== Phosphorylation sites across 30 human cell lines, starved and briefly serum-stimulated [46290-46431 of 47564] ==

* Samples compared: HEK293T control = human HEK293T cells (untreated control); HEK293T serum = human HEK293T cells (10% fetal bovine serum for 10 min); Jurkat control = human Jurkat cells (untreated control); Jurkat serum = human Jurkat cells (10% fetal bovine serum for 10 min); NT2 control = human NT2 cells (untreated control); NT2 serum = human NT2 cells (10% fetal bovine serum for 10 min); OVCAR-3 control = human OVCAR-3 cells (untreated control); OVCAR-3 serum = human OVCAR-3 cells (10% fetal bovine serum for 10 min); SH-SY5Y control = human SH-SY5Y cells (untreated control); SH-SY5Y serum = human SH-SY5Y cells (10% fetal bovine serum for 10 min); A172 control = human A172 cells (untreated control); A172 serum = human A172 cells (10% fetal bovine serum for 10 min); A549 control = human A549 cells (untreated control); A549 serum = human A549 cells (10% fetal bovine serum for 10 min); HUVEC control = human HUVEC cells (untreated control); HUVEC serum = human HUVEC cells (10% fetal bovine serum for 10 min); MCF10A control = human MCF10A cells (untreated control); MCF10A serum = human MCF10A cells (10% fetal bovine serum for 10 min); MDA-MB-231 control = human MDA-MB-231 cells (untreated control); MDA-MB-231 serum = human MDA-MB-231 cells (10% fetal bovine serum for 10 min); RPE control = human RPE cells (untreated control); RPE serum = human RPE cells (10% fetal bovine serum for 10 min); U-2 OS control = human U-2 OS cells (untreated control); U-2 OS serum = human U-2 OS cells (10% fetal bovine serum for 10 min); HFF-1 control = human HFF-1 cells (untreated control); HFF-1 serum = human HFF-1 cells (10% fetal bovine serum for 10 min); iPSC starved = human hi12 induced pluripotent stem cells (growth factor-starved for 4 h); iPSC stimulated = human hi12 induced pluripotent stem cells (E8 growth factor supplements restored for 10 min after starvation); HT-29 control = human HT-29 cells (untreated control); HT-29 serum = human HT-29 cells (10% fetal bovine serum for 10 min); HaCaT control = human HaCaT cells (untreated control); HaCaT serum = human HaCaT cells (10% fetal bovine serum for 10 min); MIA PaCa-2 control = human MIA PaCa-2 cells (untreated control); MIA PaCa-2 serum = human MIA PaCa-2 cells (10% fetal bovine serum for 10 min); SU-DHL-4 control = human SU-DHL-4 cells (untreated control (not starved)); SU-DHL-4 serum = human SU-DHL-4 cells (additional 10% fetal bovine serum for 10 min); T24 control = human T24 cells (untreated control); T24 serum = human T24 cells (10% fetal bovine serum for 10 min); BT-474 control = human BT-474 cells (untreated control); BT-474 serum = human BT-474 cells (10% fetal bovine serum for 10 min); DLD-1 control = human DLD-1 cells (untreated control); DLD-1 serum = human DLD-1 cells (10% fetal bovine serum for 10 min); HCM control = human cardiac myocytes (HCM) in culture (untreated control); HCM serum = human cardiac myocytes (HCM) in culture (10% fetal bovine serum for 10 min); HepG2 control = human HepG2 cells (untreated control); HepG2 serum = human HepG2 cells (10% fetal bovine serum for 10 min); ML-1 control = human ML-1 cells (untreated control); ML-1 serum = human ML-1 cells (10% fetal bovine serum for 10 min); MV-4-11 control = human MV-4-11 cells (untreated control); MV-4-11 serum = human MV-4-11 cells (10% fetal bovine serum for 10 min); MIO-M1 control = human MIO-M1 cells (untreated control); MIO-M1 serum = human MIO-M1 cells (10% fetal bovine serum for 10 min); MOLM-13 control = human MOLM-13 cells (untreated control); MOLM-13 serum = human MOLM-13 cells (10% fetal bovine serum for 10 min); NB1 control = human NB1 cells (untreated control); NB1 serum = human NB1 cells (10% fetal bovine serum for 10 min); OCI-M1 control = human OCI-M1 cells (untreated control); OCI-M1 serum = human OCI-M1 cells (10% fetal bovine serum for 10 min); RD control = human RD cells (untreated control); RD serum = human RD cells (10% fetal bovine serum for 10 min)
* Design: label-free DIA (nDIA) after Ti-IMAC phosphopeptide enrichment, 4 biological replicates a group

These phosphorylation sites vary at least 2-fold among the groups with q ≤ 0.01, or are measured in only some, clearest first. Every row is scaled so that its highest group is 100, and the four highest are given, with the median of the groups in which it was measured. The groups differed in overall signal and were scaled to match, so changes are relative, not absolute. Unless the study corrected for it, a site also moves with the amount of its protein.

gene	residue	protein id	levels
ARHGEF18	S85	Q6ZSZ5	MV-4-11 control (100), MV-4-11 serum (80), MOLM-13 control (46), SU-DHL-4 serum (43), median of 6 (43)
KCNQ4	S31	P56696	RD control (100), RD serum (15)
PTPN1	Y20	P18031	MV-4-11 serum (100), MV-4-11 control (74), MOLM-13 serum (46), MOLM-13 control (32)
TCOF1	T1222	Q13428	HEK293T serum (100), HEK293T control (18)
RGL2	S602	O15211	BT-474 control (100), BT-474 serum (87), ML-1 control (21), ML-1 serum (21)
NHSL2	T758	Q5HYW2	RD serum (100), RD control (55), MOLM-13 serum (44), MOLM-13 control (22)
PIKFYVE	S1695	Q9Y2I7	MV-4-11 control (100), MV-4-11 serum (86), HEK293T control (46), ML-1 serum (41), median of 8 (37)
OSBPL9	S10	Q96SU4	U-2 OS serum (100), U-2 OS control (36), OVCAR-3 control (21), OVCAR-3 serum (16)
ALDH16A1	Y557	Q8IZ83	A172 serum (100), A172 control (15)
WDR11	T599	Q9BZH6	DLD-1 serum (100), DLD-1 control (26)
FAM83G	S781	A6ND36	MDA-MB-231 control (100), MDA-MB-231 serum (68), iPSC stimulated (53), iPSC starved (42), median of 6 (42)
LGALS9	S286	O00182	OCI-M1 serum (100), OCI-M1 control (65), MOLM-13 serum (31), MOLM-13 control (20)
SYNPO2L	S438	Q9H987	RD control (100), HFF-1 serum (88), RD serum (85), HFF-1 control (31)
SNX29	S388	Q8TEQ0	HFF-1 serum (100), MIO-M1 serum (93), ML-1 serum (55), MIO-M1 control (29), median of 8 (26)
IL4R	S347	P24394	SU-DHL-4 control (100), SU-DHL-4 serum (18)
TMEM119	S125	Q4V9L6	HFF-1 control (100), HFF-1 serum (16)
PHF20L1	Y586	A8MW92	HCM serum (100), HCM control (17)
SALL2	Y443	Q9Y467	iPSC stimulated (100), iPSC starved (16)
RANBP10	Y462	Q6VN20	RD serum (100), RD control (22)
CNN3	S241	Q15417	MIO-M1 control (100), MIO-M1 serum (18)
AHNAK2	S673	Q8IVF2	MCF10A control (100), RPE control (91), MCF10A serum (69), T24 control (45), median of 6 (45)
FYN	S270	P06241	HUVEC control (100), HUVEC serum (82), HCM serum (30), HCM control (28), median of 6 (28)
TGFBR2	S476	P37173	HepG2 serum (100), HepG2 control (91), HCM control (36), HCM serum (17)
DPY30	S50	Q9C005	A172 control (100), A172 serum (18)
NHLRC2	Y23	Q8NBF2	HT-29 control (100), RPE control (77), A549 control (72), HT-29 serum (55), median of 8 (40)
DSG2	S551	Q14126	HepG2 serum (100), HepG2 control (53), T24 serum (18), T24 control (16)
CHD2	S1012	O14647	A549 control (100), A549 serum (17)
DDX42	S717	Q86XP3	MV-4-11 control (100), MV-4-11 serum (46), ML-1 serum (29), ML-1 control (22)
BCAR1	Y372	P56945	A172 serum (100), A172 control (65), iPSC stimulated (47), iPSC starved (18)
RNF144B	S169	Q7Z419	SU-DHL-4 serum (100), SU-DHL-4 control (20)
GIMAP5	S220	Q96F15	Jurkat serum (100), Jurkat control (19)
APOBR	S1056	Q0VD83	OCI-M1 serum (100), OCI-M1 control (100), MOLM-13 serum (86), MOLM-13 control (29)
RAB6B	T137	Q9NRW1	HaCaT control (100), HaCaT serum (19)
COMMD5	S2	Q9GZQ3	HFF-1 control (100), HCM serum (90), HCM control (59), BT-474 serum (42), median of 10 (37)
POU2F1	S269	P14859	SU-DHL-4 control (100), iPSC starved (36), iPSC stimulated (23), SU-DHL-4 serum (20)
SEMA6A	S896	Q9H2E6	NT2 control (100), NT2 serum (75), iPSC starved (53), iPSC stimulated (39)
GAREM1	S780	Q9H706	HCM serum (100), HCM control (18)
DYNC1H1	T1882	Q14204	MOLM-13 control (100), MOLM-13 serum (68), ML-1 control (35), ML-1 serum (16)
CHCHD6	S126	Q9BRQ6	HepG2 serum (100), HepG2 control (17)
TCF7L1	S323	Q9HCS4	ML-1 serum (100), ML-1 control (15)
LRCH3	S583	Q96II8	HCM serum (100), HCM control (34)
RAB1B	S17	Q9H0U4	U-2 OS control (100), U-2 OS serum (79), HEK293T serum (60), HEK293T control (54), median of 10 (36)
NCKAP5	S438	O14513	OVCAR-3 serum (100), OVCAR-3 control (29), ML-1 serum (23), ML-1 control (18)
YLPM1	S724	P49750	T24 serum (100), T24 control (17)
MTCL1	S920	Q9Y4B5	A549 control (100), A549 serum (18)
FMN2	S70	Q9NZ56	HFF-1 control (100), HFF-1 serum (27)
GAGE6	T40	Q13070	RD serum (100), RD control (64), A172 serum (42), A172 control (17)
SCRIB	T735	Q14160	HT-29 serum (100), HT-29 control (74), RD serum (29), RD control (17)
PKP2	T248	Q99959	DLD-1 control (100), HaCaT control (86), DLD-1 serum (72), BT-474 control (58), median of 6 (58)
DENND4A	S900	Q7Z401	MV-4-11 serum (100), MV-4-11 control (84), U-2 OS serum (65), U-2 OS control (17)
PAPOLA	S553	P51003	DLD-1 control (100), DLD-1 serum (15)
LOC102724159	T49	A0A0B4J2E5	OCI-M1 serum (100), OCI-M1 control (90), MOLM-13 serum (71), SU-DHL-4 control (65), median of 6 (65)
DST	S2225	Q03001	HFF-1 serum (100), HUVEC control (85), HUVEC serum (53), HFF-1 control (15)
ARL2BP	S157	Q9Y2Y0	SU-DHL-4 control (100), SU-DHL-4 serum (55), RD serum (40), SH-SY5Y control (24), median of 6 (24)
SMARCA4	S391	P51532	A172 control (100), A172 serum (94), HEK293T serum (87), SU-DHL-4 control (27), median of 6 (27)
ILDR2	S340	Q71H61	DLD-1 control (100), DLD-1 serum (16)
CWC27	S163	Q6UX04	SU-DHL-4 control (100), MOLM-13 control (76), MOLM-13 serum (65), SU-DHL-4 serum (61), median of 8 (54)
PLXNB2	T1555	O15031	HCM control (100), HCM serum (53), DLD-1 control (36), ML-1 serum (28), median of 8 (25)
SLC39A6	S583	Q13433	MIA PaCa-2 control (100), MIA PaCa-2 serum (98), OVCAR-3 serum (31), OVCAR-3 control (18)
TTC8	T141	Q8TAM2	MIO-M1 control (100), MIO-M1 serum (15)
PPRC1	S535	Q5VV67	NT2 serum (100), NT2 control (20)
SRGAP3	S1078	O43295	MCF10A serum (100), OVCAR-3 serum (79), OVCAR-3 control (45), MCF10A control (43), median of 6 (43)
PHLDB1	T474	Q86UU1	A172 serum (100), A172 control (99), MDA-MB-231 control (60), MDA-MB-231 serum (30)
ETV3	S362	P41162	RD serum (100), MV-4-11 control (84), MV-4-11 serum (61), DLD-1 serum (50), median of 6 (50)
ELF3	S58	P78545	A549 serum (100), HaCaT serum (95), A549 control (35), HaCaT control (15)
HNRNPA0	T123	Q13151	OCI-M1 serum (100), iPSC stimulated (80), OCI-M1 control (71), iPSC starved (16)
PPM1J	T71	Q5JR12	HUVEC control (100), HUVEC serum (90), HCM serum (88), iPSC starved (76), median of 10 (63)
PEAK1	S503	Q9H792	HUVEC control (100), HUVEC serum (83), NB1 serum (48), NB1 control (37)
RFXAP	S179	O00287	NB1 serum (100), Jurkat control (96), Jurkat serum (91), HEK293T control (76), median of 14 (49)
BLNK	S243	Q8WV28	BT-474 control (100), BT-474 serum (67), SU-DHL-4 control (35), SU-DHL-4 serum (15)
PCDH8	S1054	O95206	NB1 control (100), NB1 serum (22)
AKAP10	S11	O43572	HaCaT control (100), HaCaT serum (22)
PAX8	S212	Q06710	OVCAR-3 control (100), OVCAR-3 serum (86), ML-1 serum (69), T24 control (60), median of 6 (60)
ARHGEF5	S738	Q12774	SH-SY5Y control (100), SH-SY5Y serum (29)
EIF4G1	Y1253	Q04637	MV-4-11 serum (100), MV-4-11 control (91), MOLM-13 serum (82), MOLM-13 control (46), median of 6 (46)
COPB2	Y434	P35606	RPE serum (100), iPSC stimulated (73), RPE control (66), iPSC starved (17)
PAN2	S469	Q504Q3	NT2 serum (100), NT2 control (17)
ACOT8	S196	O14734	SU-DHL-4 control (100), SU-DHL-4 serum (18)
PKP4	S1121	Q99569	OVCAR-3 serum (100), OVCAR-3 control (66), BT-474 control (37), U-2 OS control (29), median of 6 (29)
MYH10	T1320	P35580	U-2 OS serum (100), A549 control (95), U-2 OS control (78), A172 control (26), median of 6 (26)
KDM3A	S766	Q9Y4C1	MOLM-13 control (100), MOLM-13 serum (80), OCI-M1 serum (55), OCI-M1 control (54), median of 6 (54)
HEATR6	S672	Q6AI08	U-2 OS serum (100), U-2 OS control (19)
LCP1	S296	P13796	SU-DHL-4 control (100), SU-DHL-4 serum (86), Jurkat control (69), Jurkat serum (44), median of 8 (43)
MAN1A1	S224	P33908	HCM control (100), HCM serum (81), HepG2 control (57), HepG2 serum (43), median of 6 (43)
SLK	T1188	Q9H2G2	MOLM-13 control (100), MOLM-13 serum (98), MV-4-11 serum (32), MV-4-11 control (21)
ZMAT1	S333	Q5H9K5	ML-1 serum (100), ML-1 control (69), SU-DHL-4 control (29), SU-DHL-4 serum (20)
MCOLN2	S558	Q8IZK6	SU-DHL-4 control (100), SU-DHL-4 serum (90), MOLM-13 serum (43), MOLM-13 control (42)
FRMD4B	S787	Q9Y2L6	MIO-M1 serum (100), OVCAR-3 serum (28), OVCAR-3 control (28), MIO-M1 control (22)
HJURP	S697	Q8NCD3	U-2 OS serum (100), Jurkat serum (78), Jurkat control (64), U-2 OS control (32), median of 6 (32)
STK3	Y396	Q13188	MV-4-11 serum (100), MV-4-11 control (88), MOLM-13 control (62), OCI-M1 control (36), median of 8 (28)
CLCN7	S801	P51798	HCM serum (100), HCM control (99), MIO-M1 control (39), MIO-M1 serum (38)
MCF2L	S582	O15068	BT-474 control (100), BT-474 serum (93), HepG2 control (66), HepG2 serum (63), median of 6 (63)
CEP120	S935	Q8N960	SH-SY5Y control (100), MV-4-11 control (93), SH-SY5Y serum (70), MV-4-11 serum (48), median of 6 (48)
PPRC1	T173	Q5VV67	Jurkat control (100), Jurkat serum (18)
PDZK1	S120	Q5T2W1	HT-29 serum (100), HT-29 control (68), HepG2 control (58), HepG2 serum (43), median of 6 (43)
ZBTB22	S592	O15209	NB1 serum (100), RPE control (99), NB1 control (91), T24 serum (59), median of 8 (47)
PRDX5	S101	P30044	MIA PaCa-2 serum (100), MIA PaCa-2 control (19)
TBCB	T108	Q99426	RPE serum (100), RPE control (16)
EZHIP	S229	Q86X51	U-2 OS serum (100), U-2 OS control (34)
PGR	S25	P06401	BT-474 serum (100), BT-474 control (26)
TBC1D10C	T118	Q8IV04	SU-DHL-4 serum (100), SU-DHL-4 control (18)
UBQLN1	S181	Q9UMX0	ML-1 control (100), iPSC starved (36), RPE serum (31), RPE control (27), median of 6 (27)
TENM3	S11	Q9P273	ML-1 control (100), ML-1 serum (64), U-2 OS control (44), MIO-M1 serum (39), median of 8 (38)
NPM3	S44	O75607	OCI-M1 control (100), OCI-M1 serum (18)
SNX9	T279	Q9Y5X1	HCM control (100), HCM serum (18)
IRS4	S931	O14654	HEK293T serum (100), HEK293T control (33)
HNRNPM	T68	P52272	SU-DHL-4 control (100), MOLM-13 control (68), SU-DHL-4 serum (66), MOLM-13 serum (50), median of 6 (50)
BCL9	S936	O00512	SH-SY5Y control (100), SH-SY5Y serum (20)
ACTR1A	T305	P61163	MOLM-13 serum (100), MOLM-13 control (82), OCI-M1 serum (25), OCI-M1 control (20)
ARHGEF6	T413	Q15052	HEK293T serum (100), HEK293T control (61), NT2 serum (26), NT2 control (19)
NFKB2	T682	Q00653	ML-1 control (100), HCM control (96), HepG2 serum (80), OVCAR-3 control (72), median of 16 (43)
TBC1D10C	T439	Q8IV04	MOLM-13 control (100), MOLM-13 serum (99), HepG2 serum (26), HepG2 control (17)
PLEKHF2	S230	Q9H8W4	OVCAR-3 control (100), OVCAR-3 serum (62), SU-DHL-4 control (60), SU-DHL-4 serum (50), median of 6 (50)
FAM117A	S407	Q9C073	OCI-M1 serum (100), MV-4-11 control (81), MV-4-11 serum (61), OCI-M1 control (52), median of 6 (52)
GAS2L3	S19	Q86XJ1	U-2 OS serum (100), NB1 serum (64), NB1 control (41), U-2 OS control (23)
SCN3A	S623	Q9NY46	RD control (100), HCM control (96), RD serum (66), HCM serum (56), median of 6 (56)
APC	T2151	P25054	U-2 OS serum (100), U-2 OS control (55), OVCAR-3 serum (54), OVCAR-3 control (19)
ARHGEF5	T752	Q12774	SH-SY5Y control (100), SH-SY5Y serum (29)
TMEM175	T6	Q9BSA9	NB1 control (100), NB1 serum (90), HCM serum (27), HCM control (17)
TECPR2	S449	O15040	MDA-MB-231 serum (100), A549 control (76), iPSC stimulated (71), MDA-MB-231 control (65), median of 8 (60)
TMEM98	S124	Q9Y2Y6	HUVEC control (100), HepG2 control (48), SH-SY5Y control (45), HUVEC serum (25), median of 6 (25)
SIN3A	Y349	Q96ST3	OCI-M1 control (100), DLD-1 serum (75), DLD-1 control (72), OCI-M1 serum (64), median of 6 (64)
CENPT	S345	Q96BT3	U-2 OS serum (100), U-2 OS control (21)
CALR	S80	P27797	MOLM-13 control (100), MOLM-13 serum (62), OCI-M1 control (32), OCI-M1 serum (27)
SP4	S749	Q02446	iPSC stimulated (100), NT2 serum (82), SU-DHL-4 serum (75), SU-DHL-4 control (63), median of 6 (63)
POM121	S81	Q96HA1	OCI-M1 serum (100), Jurkat control (80), SU-DHL-4 control (40), OCI-M1 control (31), median of 6 (31)
KIF22	S600	Q14807	NT2 control (100), NT2 serum (85), Jurkat serum (38), Jurkat control (37), median of 6 (37)
RIN1	S744	Q13671	MDA-MB-231 control (100), HaCaT control (46), U-2 OS control (40), MDA-MB-231 serum (36), median of 12 (35)
MAP3K4	S435	Q9Y6R4	U-2 OS serum (100), MDA-MB-231 control (65), MDA-MB-231 serum (60), iPSC stimulated (47), median of 8 (36)
TANK	S228	Q92844	OVCAR-3 serum (100), OVCAR-3 control (75), HT-29 control (58), ML-1 serum (43), median of 8 (38)
FSIP1	S560	Q8NA03	A172 serum (100), A172 control (95), SH-SY5Y serum (95), OVCAR-3 serum (80), median of 12 (58)
PROX1	S514	Q92786	SH-SY5Y control (100), HepG2 control (61), SH-SY5Y serum (53), HepG2 serum (24)
LRP2	S4463	P98164	BT-474 serum (100), BT-474 control (95), OVCAR-3 control (66), OVCAR-3 serum (38)
UACA	S1296	Q9BZF9	HCM serum (100), HCM control (18)
ANK1	S759	P16157	OCI-M1 control (100), OCI-M1 serum (88), MIA PaCa-2 serum (30), MIA PaCa-2 control (27)
TNS3	T632	Q68CZ2	HepG2 control (100), RD control (54), T24 control (49), T24 serum (41), median of 10 (31)
ROBO4	S704	Q8WZ75	HUVEC serum (100), HUVEC control (23)
CNNM1	S729	Q9NRU3	A549 control (100), A549 serum (91), HepG2 control (87), NB1 serum (86), median of 12 (72)
KIAA1217	S1699	Q5T5P2	OVCAR-3 serum (100), OVCAR-3 control (97), ML-1 serum (22), ML-1 control (19)
MARK1	T638	Q9P0L2	U-2 OS control (100), DLD-1 serum (96), DLD-1 control (57), U-2 OS serum (18)
PRRC2A	S160	P48634	U-2 OS serum (100), OVCAR-3 serum (78), U-2 OS control (36), OVCAR-3 control (27)
ING2	S93	Q9H160	SU-DHL-4 control (100), SU-DHL-4 serum (81), OCI-M1 control (53), OCI-M1 serum (27)